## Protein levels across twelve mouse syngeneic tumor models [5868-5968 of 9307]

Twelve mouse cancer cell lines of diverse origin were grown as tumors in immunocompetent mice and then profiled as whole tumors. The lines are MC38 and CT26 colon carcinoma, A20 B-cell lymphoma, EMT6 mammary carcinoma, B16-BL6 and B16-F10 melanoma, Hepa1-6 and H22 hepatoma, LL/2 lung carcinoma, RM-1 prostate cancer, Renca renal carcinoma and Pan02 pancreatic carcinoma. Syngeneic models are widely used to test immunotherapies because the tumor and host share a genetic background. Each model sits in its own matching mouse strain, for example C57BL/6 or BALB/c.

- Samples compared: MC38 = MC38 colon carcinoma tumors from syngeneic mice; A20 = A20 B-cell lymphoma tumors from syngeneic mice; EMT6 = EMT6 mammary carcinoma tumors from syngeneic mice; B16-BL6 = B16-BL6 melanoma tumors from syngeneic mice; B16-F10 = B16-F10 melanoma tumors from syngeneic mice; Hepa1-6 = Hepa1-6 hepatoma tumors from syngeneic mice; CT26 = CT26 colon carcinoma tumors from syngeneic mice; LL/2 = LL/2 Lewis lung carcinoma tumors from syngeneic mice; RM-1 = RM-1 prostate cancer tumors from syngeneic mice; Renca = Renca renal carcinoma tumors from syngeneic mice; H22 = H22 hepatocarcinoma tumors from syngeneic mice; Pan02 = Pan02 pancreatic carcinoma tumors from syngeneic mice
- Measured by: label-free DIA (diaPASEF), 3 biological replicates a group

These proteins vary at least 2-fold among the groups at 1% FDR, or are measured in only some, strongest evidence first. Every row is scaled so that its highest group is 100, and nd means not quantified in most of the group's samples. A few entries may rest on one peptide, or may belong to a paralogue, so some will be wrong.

| gene name | protein name | MC38 | A20 | EMT6 | B16-BL6 | B16-F10 | Hepa1-6 | CT26 | LL/2 | RM-1 | Renca | H22 | Pan02 |
| --- | --- | --- | --- | --- | --- | --- | --- | --- | --- | --- | --- | --- | --- |
| Lsg1 | Large subunit GTPase 1 homolog | 100 | 92 | 64 | 47 | 51 | 50 | 67 | 53 | 90 | 81 | 41 | 40 |
| Rsad1 | Radical S-adenosyl methionine domain-containing protein 1, mitochondrial | 35 | 14 | nd | 54 | 26 | 100 | 35 | 34 | 21 | 11 | 13 | 32 |
| Spats2l | SPATS2-like protein | 15 | nd | 20 | nd | nd | 100 | 17 | nd | 10 | 20 | 23 | 22 |
| Snx10 | Sorting nexin-10 | 100 | 51 | 28 | 44 | 25 | 79 | 27 | 34 | 31 | 35 | 39 | 54 |
| Ddx17 | Probable ATP-dependent RNA helicase DDX17 | 59 | 100 | 69 | 60 | 72 | 59 | 67 | 87 | 83 | 40 | 75 | 71 |
| Ctnnd2 | Catenin delta-2 | 68 | nd | 3 | nd | 6 | 33 | 100 | nd | nd | 34 | nd | nd |
| Prc1 | Protein regulator of cytokinesis 1 | 85 | 34 | 41 | 60 | 53 | 44 | 100 | 50 | 46 | 45 | 43 | 33 |
| Kctd8 | BTB/POZ domain-containing protein KCTD8 | nd | 100 | nd | nd | nd | nd | 21 | 14 | nd | 5 | nd | 2 |
| mt-Co3 | Cytochrome c oxidase subunit 3 | 46 | 70 | 34 | 60 | 100 | 40 | 64 | 41 | 23 | 72 | 74 | 57 |
| Edrf1 | Erythroid differentiation-related factor 1 | 64 | 92 | 32 | 60 | 65 | 73 | 39 | 43 | 42 | 42 | 100 | 41 |
| Prpf40b | Pre-mRNA-processing factor 40 homolog B | 45 | 46 | 48 | 100 | 78 | 29 | 42 | 32 | 33 | 41 | 30 | 64 |
| Recql4 | ATP-dependent DNA helicase Q4 | 30 | 100 | 42 | 50 | 58 | 19 | 60 | 67 | 45 | 43 | 68 | 33 |
| Rhot2 | Mitochondrial Rho GTPase 2 | 44 | 59 | 38 | 90 | 100 | 33 | 52 | 80 | 63 | 58 | 42 | 36 |
| Myrf | Myelin regulatory factor | 12 | 7 | 11 | 7 | 10 | 11 | 12 | 16 | 13 | 100 | 9 | 8 |
| Leng8 | Leukocyte receptor cluster member 8 homolog | 52 | 100 | 45 | 35 | 54 | 55 | 59 | 56 | 89 | 45 | 44 | 51 |
| Ccdc61 | Centrosomal protein CCDC61 | 70 | 50 | 43 | 62 | 68 | 29 | 100 | 40 | 71 | 33 | 27 | 40 |
| Srsf2 | Serine/arginine-rich splicing factor 2 | 63 | 100 | 49 | 47 | 64 | 42 | 61 | 70 | 67 | 33 | 45 | 52 |
| Klhl25 | Kelch-like protein 25 | 100 | 33 | 66 | 80 | 69 | 60 | 44 | 59 | 70 | 60 | 63 | 56 |
| Exoc4 | Exocyst complex component 4 | 68 | 43 | 79 | 79 | 57 | 84 | 76 | 60 | 48 | 63 | 77 | 100 |
| Pip5k1a | Phosphatidylinositol 4-phosphate 5-kinase type-1 alpha | 61 | 63 | 100 | 69 | 94 | 41 | 57 | 58 | 81 | 43 | 81 | 47 |
| Chst12 | Carbohydrate sulfotransferase 12 | 44 | 33 | 90 | 39 | 77 | 54 | 52 | 76 | 64 | 100 | 96 | 68 |
| Sigmar1 | Sigma non-opioid intracellular receptor 1 | 91 | 47 | 65 | 70 | 100 | 48 | 86 | 90 | 39 | 78 | 35 | 39 |
| Tsn | Translin | 53 | 57 | 53 | 52 | 35 | 100 | 50 | 79 | 54 | 94 | 77 | 75 |
| Pwwp2b | PWWP domain-containing protein 2B | 49 | nd | 43 | 29 | 58 | 100 | 38 | 47 | 11 | 38 | 34 | 50 |
| Fbxl20 | F-box/LRR-repeat protein 20 | 61 | 65 | 66 | 34 | 69 | 100 | 56 | 76 | 95 | 39 | 56 | 84 |
| Rrp1 | Ribosomal RNA processing protein 1 homolog A | 60 | 100 | 47 | 57 | 72 | 46 | 54 | 67 | 70 | 43 | 55 | 31 |
| Gp1bb | Platelet glycoprotein Ib beta chain | 27 | 13 | 53 | 21 | 100 | 18 | 53 | 24 | 17 | 30 | 22 | 13 |
| Mafk | Transcription factor MafK | 52 | 66 | 58 | 46 | 50 | 60 | 69 | 52 | 87 | 40 | 100 | 31 |
| Ric1 | Guanine nucleotide exchange factor subunit RIC1 | 76 | 38 | 88 | 86 | 100 | 72 | 42 | 55 | 45 | 75 | 58 | 60 |
| Nadk2 | NAD kinase 2, mitochondrial | 100 | 62 | 32 | 50 | 39 | 39 | 35 | 42 | 42 | 90 | 54 | 31 |
| Dgkh | Diacylglycerol kinase eta | 100 | 42 | 32 | 43 | 47 | 52 | 36 | 38 | 28 | 32 | 45 | 49 |
| Vamp2 | Vesicle-associated membrane protein 2 | 22 | 34 | 49 | 47 | 100 | 17 | 41 | 24 | 33 | 25 | 25 | 59 |
| Coro1c | Coronin-1C | 70 | 39 | 60 | 52 | 37 | 94 | 73 | 67 | 89 | 82 | 92 | 100 |
| Herpud2 | Homocysteine-responsive endoplasmic reticulum-resident ubiquitin-like domain member 2 protein | 62 | 24 | 40 | 76 | 100 | 43 | 56 | 68 | 61 | 48 | 64 | 67 |
| Supt20h | Transcription factor SPT20 homolog | 34 | 100 | 50 | 31 | 38 | 44 | 47 | 62 | 64 | 35 | 32 | 41 |
| Samd4a | Protein Smaug homolog 1 | 55 | nd | 50 | 29 | 24 | 33 | 61 | 35 | 100 | 62 | 26 | 70 |
| Usp10 | Ubiquitin carboxyl-terminal hydrolase 10 | 68 | 70 | 56 | 37 | 36 | 100 | 53 | 72 | 51 | 57 | 69 | 36 |
| Orm2 | Alpha-1-acid glycoprotein 2 | 22 | 18 | 52 | 36 | 35 | 32 | 23 | 18 | 79 | 54 | 100 | 54 |
| Trmt1l | tRNA (guanine(27)-N(2))-dimethyltransferase | 38 | 100 | 79 | 54 | 44 | 74 | 67 | 78 | 92 | 74 | 43 | 62 |
| Clns1a | Methylosome subunit pICln | 76 | 100 | 36 | 36 | 27 | 39 | 41 | 37 | 56 | 28 | 83 | 31 |
| Pigt | GPI-anchor transamidase component PIGT | 46 | 47 | 42 | 55 | 100 | 31 | 57 | 52 | 65 | 91 | 40 | 43 |
| Trim24 | Transcription intermediary factor 1-alpha | 42 | 46 | 53 | 70 | 61 | 95 | 56 | 59 | 61 | 37 | 100 | 43 |
| Mettl21A | Protein N-lysine methyltransferase METTL21A | 100 | 24 | 29 | 62 | 47 | 52 | 27 | 25 | 35 | 71 | 30 | 38 |
| Qser1 | Glutamine and serine-rich protein 1 | 56 | 32 | 48 | 85 | 95 | 89 | 45 | 41 | 100 | 50 | 52 | 52 |
| Cep85 | Centrosomal protein of 85 kDa | 47 | 71 | 52 | 39 | 41 | 41 | 77 | 69 | 45 | 100 | 99 | 31 |
| Smim12 | Small integral membrane protein 12 | 67 | 81 | 37 | 69 | 93 | 41 | 58 | 100 | 72 | 71 | 55 | 46 |
| Ifngr1 | Interferon gamma receptor 1 | 54 | 45 | 34 | 33 | 35 | 46 | 29 | 64 | 29 | 100 | 30 | 51 |
| Srr | Serine racemase | 96 | 31 | 47 | 35 | 27 | 71 | 24 | 74 | 47 | 52 | 100 | 91 |
| Atl2 | Atlastin-2 | 60 | 70 | 45 | 71 | 100 | 63 | 43 | 66 | 36 | 48 | 50 | 37 |
| Hnrnpl | Heterogeneous nuclear ribonucleoprotein L | 60 | 100 | 51 | 54 | 77 | 47 | 59 | 59 | 73 | 37 | 37 | 50 |
| Tbce | Tubulin-specific chaperone E | 55 | 100 | 86 | 40 | 40 | 98 | 70 | 66 | 71 | 81 | 100 | 87 |
| Cacna1s | Voltage-dependent L-type calcium channel subunit alpha-1S | 14 | 22 | 33 | 59 | 29 | 30 | 19 | 15 | 12 | 44 | 63 | 100 |
| Btc | Probetacellulin | nd | nd | 7 | 16 | nd | 43 | 100 | 16 | 49 | 11 | 17 | 6 |
| Tnfsf9 | Tumor necrosis factor ligand superfamily member 9 | 52 | 19 | 56 | 69 | 81 | nd | 62 | 27 | 99 | 24 | nd | 100 |
| Sgo2a | Shugoshin 2A | 34 | 36 | 23 | 55 | 69 | 46 | 65 | 42 | 53 | 54 | 100 | 22 |
| Wdr33 | pre-mRNA 3' end processing protein WDR33 | 33 | 54 | 46 | 57 | 73 | 42 | 63 | 46 | 100 | 55 | 59 | 38 |
| Nosip | Nitric oxide synthase-interacting protein | 54 | 100 | 29 | 44 | 53 | 50 | 46 | 45 | 64 | 33 | 70 | 38 |
| Thumpd3 | tRNA (guanine(6)-N(2))-methyltransferase THUMP3 | 58 | 100 | 48 | 76 | 41 | 89 | 56 | 38 | 46 | 52 | 60 | 45 |
| Decr1 | 2,4-dienoyl-CoA reductase [(3E)-enoyl-CoA-producing], mitochondrial | 63 | 38 | 50 | 80 | 96 | 100 | 67 | 65 | 59 | 72 | 40 | 50 |
| Uxt | Protein UXT | 33 | 100 | 44 | 53 | 54 | 98 | 73 | 37 | 52 | 80 | 74 | 47 |
| Supt4h1a/Supt4h1b | Transcription elongation factor SPT4-A | 48 | 100 | 37 | 41 | 38 | 57 | 51 | 50 | 51 | 49 | 77 | 42 |
| Fbxl15 | F-box/LRR-repeat protein 15 | 71 | 52 | 94 | 75 | 36 | 41 | 96 | 91 | 60 | 63 | 63 | 100 |
| Lpin3 | Phosphatidate phosphatase LPIN3 | 35 | 26 | 61 | 100 | nd | 95 | 18 | 36 | 39 | nd | 63 | 78 |
| Dctn4 | Dynactin subunit 4 | 72 | 39 | 100 | 69 | 56 | 87 | 69 | 58 | 42 | 82 | 97 | 86 |
| Ado | 2-aminoethanethiol dioxygenase | 86 | 45 | 48 | 71 | 51 | 100 | 63 | 65 | 76 | 67 | 39 | 81 |
| U2af1l4 | Splicing factor U2AF 26 kDa subunit | 67 | 100 | 49 | 49 | 71 | 47 | 53 | 69 | 68 | 36 | 34 | 48 |
| Cdk5rap3 | CDK5 regulatory subunit-associated protein 3 | 86 | 100 | 56 | 79 | 94 | 54 | 52 | 76 | 78 | 60 | 43 | 56 |
| Becn1 | Beclin-1 | 64 | 100 | 58 | 54 | 56 | 48 | 40 | 57 | 41 | 88 | 52 | 67 |
| Dync2li1 | Cytoplasmic dynein 2 light intermediate chain 1 | 26 | 18 | 33 | 40 | 32 | 33 | 31 | 28 | 24 | 100 | 22 | 44 |
| Faim | Fas apoptotic inhibitory molecule 1 | 95 | 100 | 58 | 43 | 34 | 63 | 42 | 84 | 53 | 59 | 78 | 70 |
| Paics | Bifunctional phosphoribosylaminoimidazole carboxylase/phosphoribosylaminoimidazole succinocarboxamide synthetase | 53 | 65 | 74 | 57 | 39 | 62 | 84 | 100 | 68 | 47 | 88 | 51 |
| Pik3r5 | Phosphoinositide 3-kinase regulatory subunit 5 | 66 | 19 | 59 | nd | nd | 37 | 36 | 52 | 23 | 27 | 31 | 100 |
| Adipor1 | Adiponectin receptor protein 1 | 60 | 41 | 35 | 54 | 77 | 31 | 25 | 55 | 23 | 46 | 100 | 45 |
| Spg7 | Mitochondrial inner membrane m-AAA protease component paraplegin | 69 | 51 | 35 | 78 | 100 | 70 | 56 | 91 | 49 | 39 | 93 | 41 |
| Odr4 | Protein odr-4 homolog | 49 | 37 | 56 | 75 | 100 | 44 | 96 | 73 | 61 | 75 | 38 | 62 |
| Slc27a1 | Long-chain fatty acid transport protein 1 | 89 | 40 | 48 | 43 | 68 | 34 | 39 | 62 | 56 | 78 | 25 | 100 |
| Mfap2 | Microfibrillar-associated protein 2 | 25 | 51 | 100 | 47 | 66 | 20 | 11 | 21 | 20 | 27 | 47 | 91 |
| Iars1 | Isoleucine--tRNA ligase, cytoplasmic | 66 | 60 | 72 | 59 | 50 | 73 | 100 | 40 | 46 | 73 | 98 | 44 |
| Cd300a | CMRF35-like molecule 8 | 100 | 79 | 58 | nd | 21 | 95 | 64 | 77 | 43 | 84 | 50 | 87 |
| Psmf1 | Proteasome inhibitor PI31 subunit | 29 | 68 | 38 | 44 | 36 | 96 | 43 | 47 | 57 | 35 | 100 | 47 |
| Exoc3 | Exocyst complex component 3 | 76 | 46 | 83 | 77 | 53 | 93 | 91 | 65 | 55 | 76 | 94 | 100 |
| Mycbp2 | E3 ubiquitin-protein ligase MYCBP2 | 58 | 100 | 67 | 43 | 48 | 51 | 72 | 55 | 43 | 59 | 51 | 80 |
| Ap3m1 | AP-3 complex subunit mu-1 | 67 | 44 | 65 | 88 | 76 | 73 | 46 | 60 | 45 | 100 | 53 | 71 |
| Exoc8 | Exocyst complex component 8 | 73 | 42 | 76 | 59 | 43 | 98 | 81 | 66 | 48 | 68 | 76 | 100 |
| Cks2 | Cyclin-dependent kinases regulatory subunit 2 | 49 | 100 | 84 | 64 | 59 | 50 | 72 | 57 | 44 | 35 | 100 | 21 |
| G3bp2 | Ras GTPase-activating protein-binding protein 2 | 64 | 68 | 83 | 46 | 42 | 92 | 59 | 61 | 100 | 71 | 71 | 60 |
| Dph2 | 2-(3-amino-3-carboxypropyl)histidine synthase subunit 2 | 100 | 67 | 65 | 44 | 34 | 93 | 65 | 63 | 61 | 51 | 93 | 52 |
| Taf6l | TAF6-like RNA polymerase II p300/CBP-associated factor-associated factor 65 kDa subunit 6L | 64 | 100 | 61 | 38 | 42 | 39 | 56 | 64 | 69 | 47 | 37 | 52 |
| Cnot7 | CCR4-NOT transcription complex subunit 7 | 56 | 55 | 63 | 65 | 49 | 100 | 44 | 38 | 41 | 57 | 57 | 51 |
| Dcbld2 | Discoidin, CUB and LCCL domain-containing protein 2 | 74 | 16 | 33 | 100 | 82 | 75 | 50 | 31 | 35 | 51 | 41 | 33 |
| Recql5 | ATP-dependent DNA helicase Q5 | 39 | 100 | 29 | 34 | 54 | 31 | 29 | 28 | 38 | 35 | 25 | 33 |
| Ppih | Peptidyl-prolyl cis-trans isomerase H | 74 | 100 | 61 | 44 | 40 | 92 | 73 | 86 | 75 | 54 | 99 | 53 |
| Ncapd2 | Condensin complex subunit 1 | 65 | 100 | 47 | 81 | 59 | 42 | 82 | 67 | 61 | 48 | 68 | 39 |
| Kif14 | Kinesin-like protein KIF14 | 32 | 48 | 41 | 62 | 65 | 37 | 48 | 65 | 48 | 46 | 100 | 36 |
| Mtpn | Myotrophin | 55 | 65 | 98 | 68 | 32 | 95 | 65 | 78 | 69 | 100 | 97 | 82 |
| Ptcd1 | Pentatricopeptide repeat-containing protein 1, mitochondrial | 100 | 100 | 28 | 71 | 73 | 85 | 65 | 83 | 63 | 75 | 61 | 42 |
| Ncald | Neurocalcin-delta | 55 | 29 | 45 | 88 | 89 | 25 | 42 | 34 | 27 | 43 | 39 | 100 |
| Ttc12 | Tetratricopeptide repeat protein 12 | 84 | nd | 100 | 92 | 54 | nd | nd | 29 | nd | 39 | 50 | 14 |
| Pdia6 | Protein disulfide-isomerase A6 | 45 | 45 | 71 | 55 | 91 | 37 | 57 | 100 | 58 | 65 | 36 | 59 |
| Sugp2 | SURP and G-patch domain-containing protein 2 | 59 | 82 | 51 | 79 | 100 | 48 | 35 | 80 | 49 | 46 | 31 | 41 |
| Ankrd13a | Ankyrin repeat domain-containing protein 13A | 69 | 96 | 75 | 53 | 36 | 71 | 63 | 62 | 46 | 57 | 68 | 100 |